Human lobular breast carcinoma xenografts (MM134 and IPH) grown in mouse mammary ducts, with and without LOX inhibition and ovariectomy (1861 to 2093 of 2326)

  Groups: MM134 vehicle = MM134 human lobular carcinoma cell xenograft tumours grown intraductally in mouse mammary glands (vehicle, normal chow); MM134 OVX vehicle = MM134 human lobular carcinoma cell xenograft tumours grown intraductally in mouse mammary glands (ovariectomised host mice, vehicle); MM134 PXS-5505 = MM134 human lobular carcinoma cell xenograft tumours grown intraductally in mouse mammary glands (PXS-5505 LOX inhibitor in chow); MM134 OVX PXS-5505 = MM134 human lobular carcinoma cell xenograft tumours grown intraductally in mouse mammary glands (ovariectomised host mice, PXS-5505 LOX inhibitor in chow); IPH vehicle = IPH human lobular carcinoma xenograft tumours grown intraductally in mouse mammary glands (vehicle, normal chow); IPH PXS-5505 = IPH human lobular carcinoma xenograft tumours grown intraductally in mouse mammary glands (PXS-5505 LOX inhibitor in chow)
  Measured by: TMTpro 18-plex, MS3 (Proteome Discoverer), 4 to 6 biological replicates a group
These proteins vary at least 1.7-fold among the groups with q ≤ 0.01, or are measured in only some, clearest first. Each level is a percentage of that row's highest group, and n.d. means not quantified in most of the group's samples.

| Gene name | Name | Matched species | MM134 vehicle | MM134 OVX vehicle | MM134 PXS-5505 | MM134 OVX PXS-5505 | IPH vehicle | IPH PXS-5505 |
| --- | --- | --- | --- | --- | --- | --- | --- | --- |
| PPFIBP2 | Liprin-beta-2 | Homo sapiens | 56 | 57 | 46 | 43 | 100 | 99 |
| PNKP | Bifunctional polynucleotide phosphatase/kinase | Homo sapiens | 72 | 47 | 53 | 38 | 100 | 82 |
| GNPNAT1 | Glucosamine 6-phosphate N-acetyltransferase | Homo sapiens | 100 | 76 | 94 | 76 | 54 | 50 |
| ARHGEF12 | Rho guanine nucleotide exchange factor 12 | Homo sapiens | 57 | 58 | 58 | 54 | 100 | 98 |
| TBRG4 | FAST kinase domain-containing protein 4 | Homo sapiens | 51 | 50 | 61 | 38 | 97 | 100 |
| ARHGEF2 | Rho guanine nucleotide exchange factor 2 | Homo sapiens | 85 | 63 | 78 | 51 | 94 | 100 |
| NEBL | Nebulette | Homo sapiens | 75 | 97 | 70 | 100 | 57 | 51 |
| MYO1C | Unconventional myosin-Ic | Homo sapiens | 52 | 45 | 42 | 38 | 100 | 96 |
| MFN2 | Mitofusin-2 | Homo sapiens | 42 | 51 | 40 | 39 | 100 | 87 |
| Atp6v1b1 | V-type proton ATPase subunit B, kidney isoform | Mus musculus | 79 | 85 | 100 | 63 | 48 | 52 |
| CIAPIN1 | Anamorsin | Homo sapiens | 72 | 54 | 58 | 55 | 100 | 95 |
| SLC1A5 | Neutral amino acid transporter B(0) | Homo sapiens | 74 | 48 | 70 | 50 | 100 | 98 |
| Pdcd10 | Programmed cell death protein 10 | Mus musculus | 59 | 54 | 63 | 50 | 88 | 100 |
| SNRNP40 | U5 small nuclear ribonucleoprotein 40 kDa protein | Homo sapiens | 100 | 88 | 97 | 75 | 79 | 38 |
| GALNT16 | Polypeptide N-acetylgalactosaminyltransferase 16 | Homo sapiens | 69 | 100 | 81 | 92 | 43 | 49 |
| NOMO2 | BOS complex subunit NOMO2 | Homo sapiens | 66 | 54 | 57 | 54 | 93 | 100 |
| RELL1 | RELT-like protein 1 | Homo sapiens | 59 | 50 | 36 | 46 | 100 | 98 |
| CCZ1B | Vacuolar fusion protein CCZ1 homolog B | Homo sapiens | 53 | 65 | 52 | 62 | 100 | 88 |
| RBM12 | RNA-binding protein 12 | Homo sapiens | 100 | 92 | 94 | 87 | 66 | 57 |
| EXOSC9 | Exosome complex component RRP45 | Homo sapiens | 100 | 75 | 87 | 75 | 45 | 46 |
| ZFYVE26 | Zinc finger FYVE domain-containing protein 26 | Homo sapiens | 51 | 50 | 56 | 49 | 100 | 87 |
| Cops3 | COP9 signalosome complex subunit 3 | Mus musculus | 89 | 77 | 100 | 94 | 54 | 57 |
| HAT1 | Histone acetyltransferase type B catalytic subunit | Homo sapiens | 100 | 82 | 87 | 80 | 58 | 49 |
| DPH5 | Diphthine methyl ester synthase | Homo sapiens | 54 | 54 | 57 | 58 | 100 | 89 |
| G3BP2 | Ras GTPase-activating protein-binding protein 2 | Homo sapiens | 100 | 79 | 88 | 66 | 53 | 57 |
| Taok2 | Serine/threonine-protein kinase TAO2 | Mus musculus | 58 | 57 | 52 | 48 | 99 | 100 |
| LSM1 | U6 snRNA-associated Sm-like protein LSm1 | Homo sapiens | 100 | 94 | 91 | 94 | 58 | 57 |
| BRD3 | Bromodomain-containing protein 3 | Homo sapiens | 98 | 92 | 100 | 96 | 52 | 58 |
| XPO4 | Exportin-4 | Homo sapiens | 53 | 48 | 55 | 43 | 100 | 92 |
| POLI | DNA polymerase iota | Homo sapiens | 86 | 100 | 82 | 98 | 49 | 45 |
| KIF3B | Kinesin-like protein KIF3B | Homo sapiens | 56 | 58 | 56 | 55 | 100 | 94 |
| SRSF3 | Serine/arginine-rich splicing factor 3 | Homo sapiens | 100 | 74 | 78 | 74 | 54 | 58 |
| PHAX | Phosphorylated adapter RNA export protein | Homo sapiens | 100 | 75 | 91 | 90 | 48 | 50 |
| WBP11 | WW domain-binding protein 11 | Homo sapiens | 100 | 82 | 82 | 89 | 54 | 47 |
| H2AZ1 | Histone H2A.Z | Homo sapiens | 100 | 86 | 79 | 78 | 56 | 52 |
| WDR46 | WD repeat-containing protein 46 | Homo sapiens | 77 | 47 | 54 | 44 | 100 | 100 |
| PIP4K2B | Phosphatidylinositol 5-phosphate 4-kinase type-2 beta | Homo sapiens | 78 | 95 | 78 | 100 | 65 | 50 |
| TAPBP | Tapasin | Homo sapiens | 64 | 46 | 40 | 42 | 100 | 97 |
| MLYCD | Malonyl-CoA decarboxylase, mitochondrial | Homo sapiens | 53 | 47 | 61 | 57 | 93 | 100 |
| WDR18 | WD repeat-containing protein 18 | Homo sapiens | 59 | 53 | 49 | 58 | 100 | 96 |
| EIF2AK2 | Interferon-induced, double-stranded RNA-activated protein kinase | Homo sapiens | 47 | 38 | 50 | 37 | 100 | 86 |
| RPA1 | Replication protein A 70 kDa DNA-binding subunit | Homo sapiens | 100 | 72 | 77 | 73 | 53 | 44 |
| MAP4 | Microtubule-associated protein 4 | Homo sapiens | 100 | 65 | 66 | 71 | 43 | 41 |
| TMEM168 | Transmembrane protein 168 | Homo sapiens | 57 | 59 | 50 | 49 | 95 | 100 |
| TMX3 | Protein disulfide-isomerase TMX3 | Homo sapiens | 100 | 87 | 82 | 88 | 52 | 52 |
| SUMO2 | Small ubiquitin-related modifier 2 | Homo sapiens | 100 | 100 | 83 | 99 | 65 | 50 |
| COA3 | Cytochrome c oxidase assembly factor 3 homolog, mitochondrial | Homo sapiens | 100 | 84 | 89 | 84 | 54 | 49 |
| UMAD1 | UBAP1-MVB12-associated (UMA)-domain containing protein 1 | Homo sapiens | 100 | 79 | 77 | 80 | 56 | 58 |
| CWF19L1 | CWF19-like protein 1 | Homo sapiens | 100 | 89 | 90 | 88 | 57 | 55 |
| NIPSNAP3A | Protein NipSnap homolog 3A | Homo sapiens | 84 | 100 | 93 | 86 | 53 | 54 |
| KIFBP | KIF-binding protein | Homo sapiens | 100 | 95 | 83 | 86 | 59 | 47 |
| Rprd1a | Regulation of nuclear pre-mRNA domain-containing protein 1A | Mus musculus | 86 | 97 | 93 | 100 | 57 | 56 |
| PNPLA6 | Patatin-like phospholipase domain-containing protein 6 | Homo sapiens | 42 | 55 | 43 | 50 | 100 | 94 |
| MSI1 | RNA-binding protein Musashi homolog 1 | Homo sapiens | 75 | 55 | 83 | 55 | 76 | 100 |
| METAP2 | Methionine aminopeptidase 2 | Homo sapiens | 100 | 81 | 84 | 78 | 51 | 51 |
| EXOSC4 | Exosome complex component RRP41 | Homo sapiens | 100 | 79 | 88 | 79 | 62 | 56 |
| SLC30A1 | Proton-coupled zinc antiporter SLC30A1 | Homo sapiens | 77 | 53 | 51 | 45 | 100 | 93 |
| PLXNB1 | Plexin-B1 | Homo sapiens | 84 | 100 | 84 | 92 | 54 | 54 |
| UBE2L3 | Ubiquitin-conjugating enzyme E2 L3 | Homo sapiens | 87 | 82 | 87 | 100 | 56 | 56 |
| CRABP2 | Cellular retinoic acid-binding protein 2 | Homo sapiens | 77 | 74 | 51 | 80 | 95 | 100 |
| MAP2K2 | Dual specificity mitogen-activated protein kinase kinase 2 | Homo sapiens | 49 | 45 | 45 | 42 | 100 | 90 |
| KNTC1 | Kinetochore-associated protein 1 | Homo sapiens | 75 | 49 | 69 | 42 | 100 | 94 |
| SERF2 | Small EDRK-rich factor 2 | Homo sapiens | 100 | 58 | 87 | 69 | 45 | 53 |
| Pgm5 | Phosphoglucomutase-like protein 5 | Mus musculus | 39 | 100 | 61 | 100 | 80 | 92 |
| RDX | Radixin | Homo sapiens | 74 | 46 | 52 | 56 | 100 | 100 |
| NRDC | Nardilysin | Homo sapiens | 79 | 50 | 57 | 53 | 100 | 91 |
| NCLN | BOS complex subunit NCLN | Homo sapiens | 46 | 48 | 45 | 45 | 100 | 93 |
| Ddx39a | ATP-dependent RNA helicase DDX39A | Mus musculus | 66 | 52 | 65 | 52 | 100 | 100 |
| ATP5F1B | ATP synthase F(1) complex subunit beta, mitochondrial | Homo sapiens | 97 | 84 | 80 | 100 | 59 | 50 |
| TMEM161B | Transmembrane protein 161B | Homo sapiens | 43 | 50 | 43 | 48 | 94 | 100 |
| DBT | Lipoamide acyltransferase component of branched-chain alpha-keto acid dehydrogenase complex, mitochondrial | Homo sapiens | 51 | 50 | 46 | 52 | 100 | 92 |
| SPC24 | Kinetochore protein Spc24 | Homo sapiens | 100 | 40 | 72 | 44 | 78 | 76 |
| TRIM16 | Tripartite motif-containing protein 16 | Homo sapiens | 54 | 58 | 53 | 56 | 100 | 96 |
| ABI2 | Abl interactor 2 | Homo sapiens | 78 | 90 | 94 | 100 | 69 | 55 |
| UBE4A | Ubiquitin conjugation factor E4 A | Homo sapiens | 47 | 56 | 49 | 46 | 100 | 91 |
| MTOR | Serine/threonine-protein kinase mTOR | Homo sapiens | 44 | 52 | 50 | 48 | 100 | 100 |
| PREB | Guanine nucleotide-exchange factor SEC12 | Homo sapiens | 48 | 48 | 46 | 40 | 100 | 91 |
| NCAPG | Condensin complex subunit 3 | Homo sapiens | 100 | 44 | 89 | 43 | 93 | 86 |
| AP3D1 | AP-3 complex subunit delta-1 | Homo sapiens | 45 | 51 | 49 | 60 | 100 | 95 |
| CNOT1 | CCR4-NOT transcription complex subunit 1 | Homo sapiens | 52 | 45 | 49 | 41 | 100 | 91 |
| KIF11 | Kinesin-like protein KIF11 | Homo sapiens | 89 | 42 | 100 | 49 | 71 | 77 |
| UAP1L1 | UDP-N-acetylhexosamine pyrophosphorylase-like protein 1 | Homo sapiens | 54 | 61 | 49 | 50 | 100 | 97 |
| F11R | Junctional adhesion molecule A | Homo sapiens | 71 | 53 | 66 | 54 | 100 | 98 |
| IKBKG | NF-kappa-B essential modulator | Homo sapiens | 46 | 52 | 48 | 54 | 100 | 87 |
| PLEC | Plectin | Homo sapiens | 45 | 59 | 55 | 52 | 100 | 91 |
| MTPAP | Poly(A) RNA polymerase, mitochondrial | Homo sapiens | 41 | 48 | 47 | 44 | 100 | 89 |
| DARS2 | Aspartate--tRNA ligase, mitochondrial | Homo sapiens | 100 | 99 | 96 | 94 | 59 | 56 |
| Cd300lg | CMRF35-like molecule 9 | Mus musculus | 47 | 100 | 67 | 97 | 38 | 44 |
| TAGLN2 | Transgelin-2 | Homo sapiens | 40 | 39 | 46 | 42 | 100 | 70 |
| ATXN7L3B | Ataxin-7-like protein 3B | Homo sapiens | 93 | 96 | 85 | 100 | 65 | 53 |
| MYOF | Myoferlin | Homo sapiens | 100 | 44 | 82 | 41 | 89 | 84 |
| NCEH1 | Neutral cholesterol ester hydrolase 1 | Homo sapiens | 45 | 57 | 49 | 48 | 81 | 100 |
| SMARCA2 | SWI/SNF-related matrix-associated actin-dependent regulator of chromatin subfamily A member 2 | Homo sapiens | 96 | 100 | 77 | 81 | 54 | 50 |
| Hsp90ab1 | Heat shock protein HSP 90-beta | Mus musculus | 55 | 61 | 52 | 39 | 79 | 100 |
| ZNF654 | Zinc finger protein 654 | Homo sapiens | 57 | 58 | 56 | 54 | 100 | 82 |
| PDIA6 | Protein disulfide-isomerase A6 | Homo sapiens | 73 | 45 | 53 | 49 | 100 | 100 |
| IRF2BP2 | Interferon regulatory factor 2-binding protein 2 | Homo sapiens | 100 | 74 | 82 | 91 | 50 | 44 |
| WDR41 | WD repeat-containing protein 41 | Homo sapiens | 100 | 100 | 83 | 91 | 50 | 49 |
| Rpl3 | Large ribosomal subunit protein uL3 | Mus musculus | 47 | 63 | 48 | 51 | 100 | 99 |
| POLR2H | DNA-directed RNA polymerases I, II, and III subunit RPABC3 | Homo sapiens | 100 | 94 | 95 | 86 | 83 | 52 |
| Cab39 | Calcium-binding protein 39 | Mus musculus | 53 | 55 | 55 | 50 | 94 | 100 |
| Alox5ap | Arachidonate 5-lipoxygenase-activating protein | Mus musculus | 54 | 57 | 52 | 48 | 94 | 100 |
| TXNRD1 | Thioredoxin reductase 1, cytoplasmic | Homo sapiens | 61 | 64 | 55 | 66 | 100 | 97 |
| PALM3 | Paralemmin-3 | Homo sapiens | 100 | 44 | 67 | 44 | 65 | 75 |
| Gsdmd | Gasdermin-D | Mus musculus | 50 | 53 | 53 | 55 | 91 | 100 |
| EIF2S3 | Eukaryotic translation initiation factor 2 subunit 3 | Homo sapiens | 65 | 53 | 62 | 52 | 100 | 84 |
| Pcid2 | PCI domain-containing protein 2 | Mus musculus | 39 | 53 | 54 | 54 | 100 | 99 |
| Gspt1 | Eukaryotic peptide chain release factor GTP-binding subunit ERF3A | Mus musculus | 100 | 66 | 90 | 64 | 48 | 44 |
| LMBR1 | Limb region 1 protein homolog | Homo sapiens | 59 | 48 | 52 | 40 | 100 | 85 |
| TBK1 | Serine/threonine-protein kinase TBK1 | Homo sapiens | 48 | 53 | 53 | 53 | 100 | 91 |
| KIAA1217 | Sickle tail protein homolog | Homo sapiens | 63 | 55 | 51 | 46 | 100 | 90 |
| GLMN | Glomulin | Homo sapiens | 97 | 100 | 85 | 98 | 49 | 51 |
| EEF1D | Elongation factor 1-delta | Homo sapiens | 58 | 58 | 61 | 57 | 100 | 94 |
| RHOC | Rho-related GTP-binding protein RhoC | Homo sapiens | 47 | 42 | 47 | 49 | 100 | 86 |
| ELOA | Elongin-A | Homo sapiens | 100 | 76 | 66 | 61 | 48 | 43 |
| ANKRD28 | Serine/threonine-protein phosphatase 6 regulatory ankyrin repeat subunit A | Homo sapiens | 50 | 48 | 48 | 45 | 100 | 87 |
| DNAL4 | Dynein axonemal light chain 4 | Homo sapiens | 79 | 92 | 100 | 92 | 58 | 54 |
| TRAP1 | Heat shock protein 75 kDa, mitochondrial | Homo sapiens | 53 | 45 | 51 | 43 | 100 | 91 |
| PDCD6IP | Programmed cell death 6-interacting protein | Homo sapiens | 43 | 48 | 39 | 44 | 100 | 90 |
| CARS1 | Cysteine--tRNA ligase, cytoplasmic | Homo sapiens | 100 | 81 | 83 | 81 | 45 | 46 |
| SPAG9 | C-Jun-amino-terminal kinase-interacting protein 4 | Homo sapiens | 64 | 52 | 52 | 56 | 100 | 87 |
| LEO1 | RNA polymerase-associated protein LEO1 | Homo sapiens | 100 | 82 | 88 | 85 | 55 | 59 |
| PSMC2 | 26S proteasome regulatory subunit 7 | Homo sapiens | 62 | 62 | 69 | 57 | 100 | 92 |
| PSMD2 | 26S proteasome non-ATPase regulatory subunit 2 | Homo sapiens | 65 | 49 | 50 | 55 | 100 | 92 |
| NCOR1 | Nuclear receptor corepressor 1 | Homo sapiens | 100 | 77 | 86 | 68 | 53 | 43 |
| PCNA | Proliferating cell nuclear antigen | Homo sapiens | 100 | 53 | 80 | 47 | 51 | 58 |
| MTAP | S-methyl-5'-thioadenosine phosphorylase | Homo sapiens | 100 | 85 | 95 | 86 | 55 | 56 |
| ALDH3A2 | Aldehyde dehydrogenase family 3 member A2 | Homo sapiens | 81 | 100 | 73 | 87 | 51 | 50 |
| LAMB2 | Laminin subunit beta-2 | Homo sapiens | 87 | 89 | 100 | 100 | 53 | 56 |
| C8orf33 | UPF0488 protein C8orf33 | Homo sapiens | 51 | 51 | 56 | 46 | 100 | 66 |
| UBE3C | Ubiquitin-protein ligase E3C | Homo sapiens | 43 | 50 | 46 | 48 | 100 | 77 |
| EML3 | Echinoderm microtubule-associated protein-like 3 | Homo sapiens | 100 | 81 | 89 | 73 | 54 | 53 |
| Dhx8 | ATP-dependent RNA helicase DHX8 | Mus musculus | 60 | 63 | 60 | 54 | 99 | 100 |
| PUS1 | Pseudouridylate synthase 1 homolog | Homo sapiens | 59 | 61 | 54 | 63 | 100 | 100 |
| MRPL4 | Large ribosomal subunit protein uL4m | Homo sapiens | 100 | 76 | 89 | 71 | 52 | 45 |
| Rpl18a | Large ribosomal subunit protein eL20 | Mus musculus | 45 | 63 | 46 | 58 | 82 | 100 |
| NAALADL2 | Inactive N-acetylated-alpha-linked acidic dipeptidase-like protein 2 | Homo sapiens | 100 | 78 | 79 | 81 | 48 | 44 |
| FRYL | Protein furry homolog-like | Homo sapiens | 51 | 54 | 50 | 44 | 93 | 100 |
| CTPS2 | CTP synthase 2 | Homo sapiens | 100 | 75 | 79 | 73 | 49 | 44 |
| SEPTIN7 | Septin-7 | Homo sapiens | 83 | 94 | 91 | 100 | 61 | 57 |
| SMC1A | Structural maintenance of chromosomes protein 1A | Homo sapiens | 82 | 84 | 100 | 88 | 65 | 53 |
| Eml1 | Echinoderm microtubule-associated protein-like 1 | Mus musculus | 65 | 61 | 100 | 70 | 45 | 41 |
| APPL1 | DCC-interacting protein 13-alpha | Homo sapiens | 89 | 100 | 88 | 85 | 59 | 54 |
| DARS1 | Aspartate--tRNA ligase, cytoplasmic | Homo sapiens | 56 | 50 | 47 | 49 | 100 | 93 |
| NKRF | NF-kappa-B-repressing factor | Homo sapiens | 50 | 44 | 55 | 55 | 100 | 87 |
| Sbf2 | Myotubularin-related protein 13 | Mus musculus | 51 | 71 | 47 | 57 | 94 | 100 |
| Tpcn1 | Two pore calcium channel protein 1 | Mus musculus | 43 | 76 | 77 | 74 | 88 | 100 |
| ITPR1 | Inositol 1,4,5-trisphosphate-gated calcium channel ITPR1 | Homo sapiens | 70 | 100 | 67 | 100 | 56 | 48 |
| Ubl7 | Ubiquitin-like protein 7 | Mus musculus | 100 | 80 | 99 | 91 | 59 | 54 |
| ZNF830 | Zinc finger protein 830 | Homo sapiens | 100 | 70 | 74 | 70 | 52 | 60 |
| Vps33a | Vacuolar protein sorting-associated protein 33A | Mus musculus | 53 | 64 | 62 | 54 | 99 | 100 |
| MCM2 | DNA replication licensing factor MCM2 | Homo sapiens | 88 | 48 | 100 | 42 | 67 | 59 |
| Hnrnpa3 | Heterogeneous nuclear ribonucleoprotein A3 | Mus musculus | 88 | 100 | 94 | 91 | 62 | 57 |
| TRAF3IP1 | TRAF3-interacting protein 1 | Homo sapiens | 64 | 54 | 44 | 51 | 100 | 85 |
| NCAPH | Condensin complex subunit 2 | Homo sapiens | 87 | 53 | 83 | 69 | 100 | 94 |
| ATF2 | Cyclic AMP-dependent transcription factor ATF-2 | Homo sapiens | 100 | 98 | 80 | 93 | 56 | 61 |
| OSTF1 | Osteoclast-stimulating factor 1 | Homo sapiens | 80 | 55 | 65 | 63 | 96 | 100 |
| G6PD | Glucose-6-phosphate 1-dehydrogenase | Homo sapiens | 49 | 42 | 50 | 49 | 100 | 85 |
| ARL8A | ADP-ribosylation factor-like protein 8A | Homo sapiens | 55 | 42 | 42 | 41 | 100 | 93 |
| TRIM26 | Tripartite motif-containing protein 26 | Homo sapiens | 48 | 52 | 46 | 40 | 100 | 77 |
| SSBP1 | Single-stranded DNA-binding protein, mitochondrial | Homo sapiens | 57 | 64 | 76 | 65 | 100 | 97 |
| ESRP2 | Epithelial splicing regulatory protein 2 | Homo sapiens | 70 | 47 | 63 | 43 | 100 | 72 |
| Arhgap25 | Rho GTPase-activating protein 25 | Mus musculus | 55 | 61 | 53 | 70 | 93 | 100 |
| ACBD3 | Golgi resident protein GCP60 | Homo sapiens | 66 | 57 | 55 | 61 | 100 | 93 |
| EIF2B5 | Translation initiation factor eIF2B subunit epsilon | Homo sapiens | 50 | 56 | 59 | 59 | 100 | 94 |
| FKBP4 | Peptidyl-prolyl cis-trans isomerase FKBP4 | Homo sapiens | 100 | 66 | 87 | 67 | 57 | 55 |
| EMD | Emerin | Homo sapiens | 42 | 48 | 50 | 56 | 100 | 97 |
| HNRNPA0 | Heterogeneous nuclear ribonucleoprotein A0 | Homo sapiens | 94 | 91 | 100 | 98 | 61 | 49 |
| SNAPC2 | snRNA-activating protein complex subunit 2 | Homo sapiens | 100 | 72 | 80 | 70 | 48 | 45 |
| SLC35A4 | SLC35A4 upstream open reading frame protein | Homo sapiens | 83 | 85 | 100 | 93 | 63 | 55 |
| Armc1 | Armadillo repeat-containing protein 1 | Mus musculus | 100 | 100 | 81 | 79 | 53 | 50 |
| LRCH4 | Leucine-rich repeat and calponin homology domain-containing protein 4 | Homo sapiens | 43 | 48 | 50 | 46 | 100 | 76 |
| ADO | 2-aminoethanethiol dioxygenase | Homo sapiens | 100 | 81 | 81 | 86 | 56 | 59 |
| MRPL1 | Large ribosomal subunit protein uL1m | Homo sapiens | 100 | 88 | 89 | 93 | 54 | 61 |
| Pank3 | Pantothenate kinase 3 | Mus musculus | 100 | 100 | 91 | 96 | 48 | 59 |
| CLGN | Calmegin | Homo sapiens | 75 | 100 | 71 | 88 | 52 | 51 |
| NPTN | Neuroplastin | Homo sapiens | 100 | 88 | 70 | 99 | 58 | 50 |
| PPIE | Peptidyl-prolyl cis-trans isomerase E | Homo sapiens | 100 | 80 | 96 | 83 | 52 | 59 |
| SMARCD1 | SWI/SNF-related matrix-associated actin-dependent regulator of chromatin subfamily D member 1 | Homo sapiens | 100 | 83 | 78 | 76 | 51 | 50 |
| OSBPL9 | Oxysterol-binding protein-related protein 9 | Homo sapiens | 60 | 54 | 56 | 53 | 100 | 96 |
| MAT2A | S-adenosylmethionine synthase isoform type-2 | Homo sapiens | 100 | 96 | 89 | 92 | 45 | 51 |
| ADPRS | ADP-ribosylhydrolase ARH3 | Homo sapiens | 93 | 100 | 90 | 99 | 72 | 51 |
| GNL3L | Guanine nucleotide-binding protein-like 3-like protein | Homo sapiens | 51 | 45 | 74 | 41 | 100 | 96 |
| STK4 | Serine/threonine-protein kinase 4 | Homo sapiens | 54 | 60 | 59 | 74 | 100 | 93 |
| IDH1 | Isocitrate dehydrogenase [NADP] cytoplasmic | Homo sapiens | 51 | 64 | 50 | 60 | 100 | 88 |
| Ctnnd1 | Catenin delta-1 | Mus musculus | 45 | 57 | 55 | 64 | 92 | 100 |
| PNP | Purine nucleoside phosphorylase | Homo sapiens | 100 | 68 | 85 | 69 | 55 | 52 |
| MDH1 | Malate dehydrogenase, cytoplasmic | Homo sapiens | 97 | 86 | 83 | 100 | 56 | 60 |
| Zmiz1 | Zinc finger MIZ domain-containing protein 1 | Mus musculus | 89 | 100 | 82 | 89 | 52 | 48 |
| Mettl14 | N(6)-adenosine-methyltransferase non-catalytic subunit METTL14 | Mus musculus | 94 | 90 | 75 | 100 | 57 | 53 |
| MZT2A | Mitotic-spindle organizing protein 2A | Homo sapiens | 87 | 79 | 84 | 100 | 43 | 49 |
| Myh9 | Myosin-9 | Mus musculus | 55 | 50 | 57 | 59 | 100 | 94 |
| ADCY5 | Adenylate cyclase type 5 | Homo sapiens | 82 | 100 | 74 | 99 | 59 | 53 |
| GSPT1 | Eukaryotic peptide chain release factor GTP-binding subunit ERF3A | Homo sapiens | 68 | 56 | 48 | 52 | 100 | 88 |
| PIP4K2A | Phosphatidylinositol 5-phosphate 4-kinase type-2 alpha | Homo sapiens | 57 | 58 | 63 | 62 | 100 | 79 |
| MEX3D | RNA-binding protein MEX3D | Homo sapiens | 59 | 50 | 57 | 58 | 85 | 100 |
| POLR3D | DNA-directed RNA polymerase III subunit RPC4 | Homo sapiens | 74 | 66 | 58 | 57 | 100 | 96 |
| ERO1B | ERO1-like protein beta | Homo sapiens | 100 | 78 | 90 | 94 | 55 | 61 |
| USP10 | Ubiquitin carboxyl-terminal hydrolase 10 | Homo sapiens | 69 | 53 | 70 | 53 | 100 | 89 |
| SESN2 | Sestrin-2 | Homo sapiens | 71 | 100 | 74 | 89 | 54 | 49 |
| EXOSC3 | Exosome complex component RRP40 | Homo sapiens | 100 | 90 | 87 | 89 | 65 | 51 |
| PABPN1 | Polyadenylate-binding protein 2 | Homo sapiens | 100 | 76 | 79 | 77 | 51 | 51 |
| YY1 | Transcriptional repressor protein YY1 | Homo sapiens | 96 | 83 | 100 | 93 | 56 | 52 |
| CLASP1 | CLIP-associating protein 1 | Homo sapiens | 65 | 57 | 61 | 54 | 97 | 100 |
| NBEAL1 | Neurobeachin-like protein 1 | Homo sapiens | 53 | 43 | 50 | 48 | 100 | 79 |
| CHMP4A | Charged multivesicular body protein 4a | Homo sapiens | 100 | 80 | 87 | 86 | 50 | 53 |
| Tle5 | TLE family member 5 | Mus musculus | 95 | 91 | 100 | 100 | 54 | 60 |
| CARM1 | Histone-arginine methyltransferase CARM1 | Homo sapiens | 70 | 56 | 71 | 51 | 90 | 100 |
| Ckap4 | Cytoskeleton-associated protein 4 | Mus musculus | 70 | 44 | 48 | 45 | 86 | 100 |
| GNG5B | Guanine nucleotide-binding protein G(I)/G(S)/G(O) subunit gamma-5B | Homo sapiens | 100 | 78 | 74 | 66 | 52 | 54 |
| TEX10 | Testis-expressed protein 10 | Homo sapiens | 48 | 52 | 57 | 47 | 100 | 83 |
| PAXBP1 | PAX3- and PAX7-binding protein 1 | Homo sapiens | 67 | 58 | 60 | 55 | 100 | 89 |
| ABCF1 | ATP-binding cassette sub-family F member 1 | Homo sapiens | 64 | 54 | 54 | 61 | 100 | 88 |
| DDX1 | ATP-dependent RNA helicase DDX1 | Homo sapiens | 99 | 98 | 86 | 100 | 60 | 55 |
| NT5C3A | Cytosolic 5'-nucleotidase 3A | Homo sapiens | 56 | 53 | 54 | 47 | 100 | 87 |
| RAB35 | Ras-related protein Rab-35 | Homo sapiens | 61 | 49 | 48 | 49 | 100 | 89 |
| MSH3 | DNA mismatch repair protein Msh3 | Homo sapiens | 100 | 76 | 93 | 78 | 51 | 55 |
| BCAM | Basal cell adhesion molecule | Homo sapiens | 100 | 84 | 65 | 77 | 54 | 44 |
| BHLHE40 | Class E basic helix-loop-helix protein 40 | Homo sapiens | 100 | 85 | 96 | 83 | 53 | 45 |
| DAP | Death-associated protein 1 | Homo sapiens | 53 | 52 | 52 | 49 | 100 | 56 |
| Elmo2 | Engulfment and cell motility protein 2 | Mus musculus | 44 | 69 | 49 | 51 | 84 | 100 |
| SMS | Spermine synthase | Homo sapiens | 97 | 98 | 83 | 100 | 67 | 57 |
| MVB12A | Multivesicular body subunit 12A | Homo sapiens | 57 | 53 | 53 | 56 | 100 | 83 |
| SARS2 | Serine--tRNA ligase, mitochondrial | Homo sapiens | 100 | 93 | 72 | 86 | 62 | 57 |
| MAIP1 | m-AAA protease-interacting protein 1, mitochondrial | Homo sapiens | 51 | 52 | 53 | 58 | 100 | 93 |
| PPP3R1 | Calcineurin subunit B type 1 | Homo sapiens | 78 | 81 | 100 | 86 | 43 | 47 |
| NME2P1 | Putative nucleoside diphosphate kinase | Homo sapiens | 66 | 48 | 52 | 46 | 94 | 100 |
| GOLGB1 | Golgin subfamily B member 1 | Homo sapiens | 61 | 54 | 55 | 62 | 100 | 93 |
| Vps13c | Intermembrane lipid transfer protein VPS13C | Mus musculus | 49 | 63 | 65 | 63 | 88 | 100 |
| SNRPA | U1 small nuclear ribonucleoprotein A | Homo sapiens | 100 | 76 | 79 | 74 | 50 | 51 |
| WDR70 | WD repeat-containing protein 70 | Homo sapiens | 67 | 62 | 59 | 51 | 100 | 96 |
| CAB39L | Calcium-binding protein 39-like | Homo sapiens | 56 | 68 | 44 | 65 | 100 | 98 |
| TCEAL3 | Transcription elongation factor A protein-like 3 | Homo sapiens | 94 | 100 | 60 | 92 | 53 | 54 |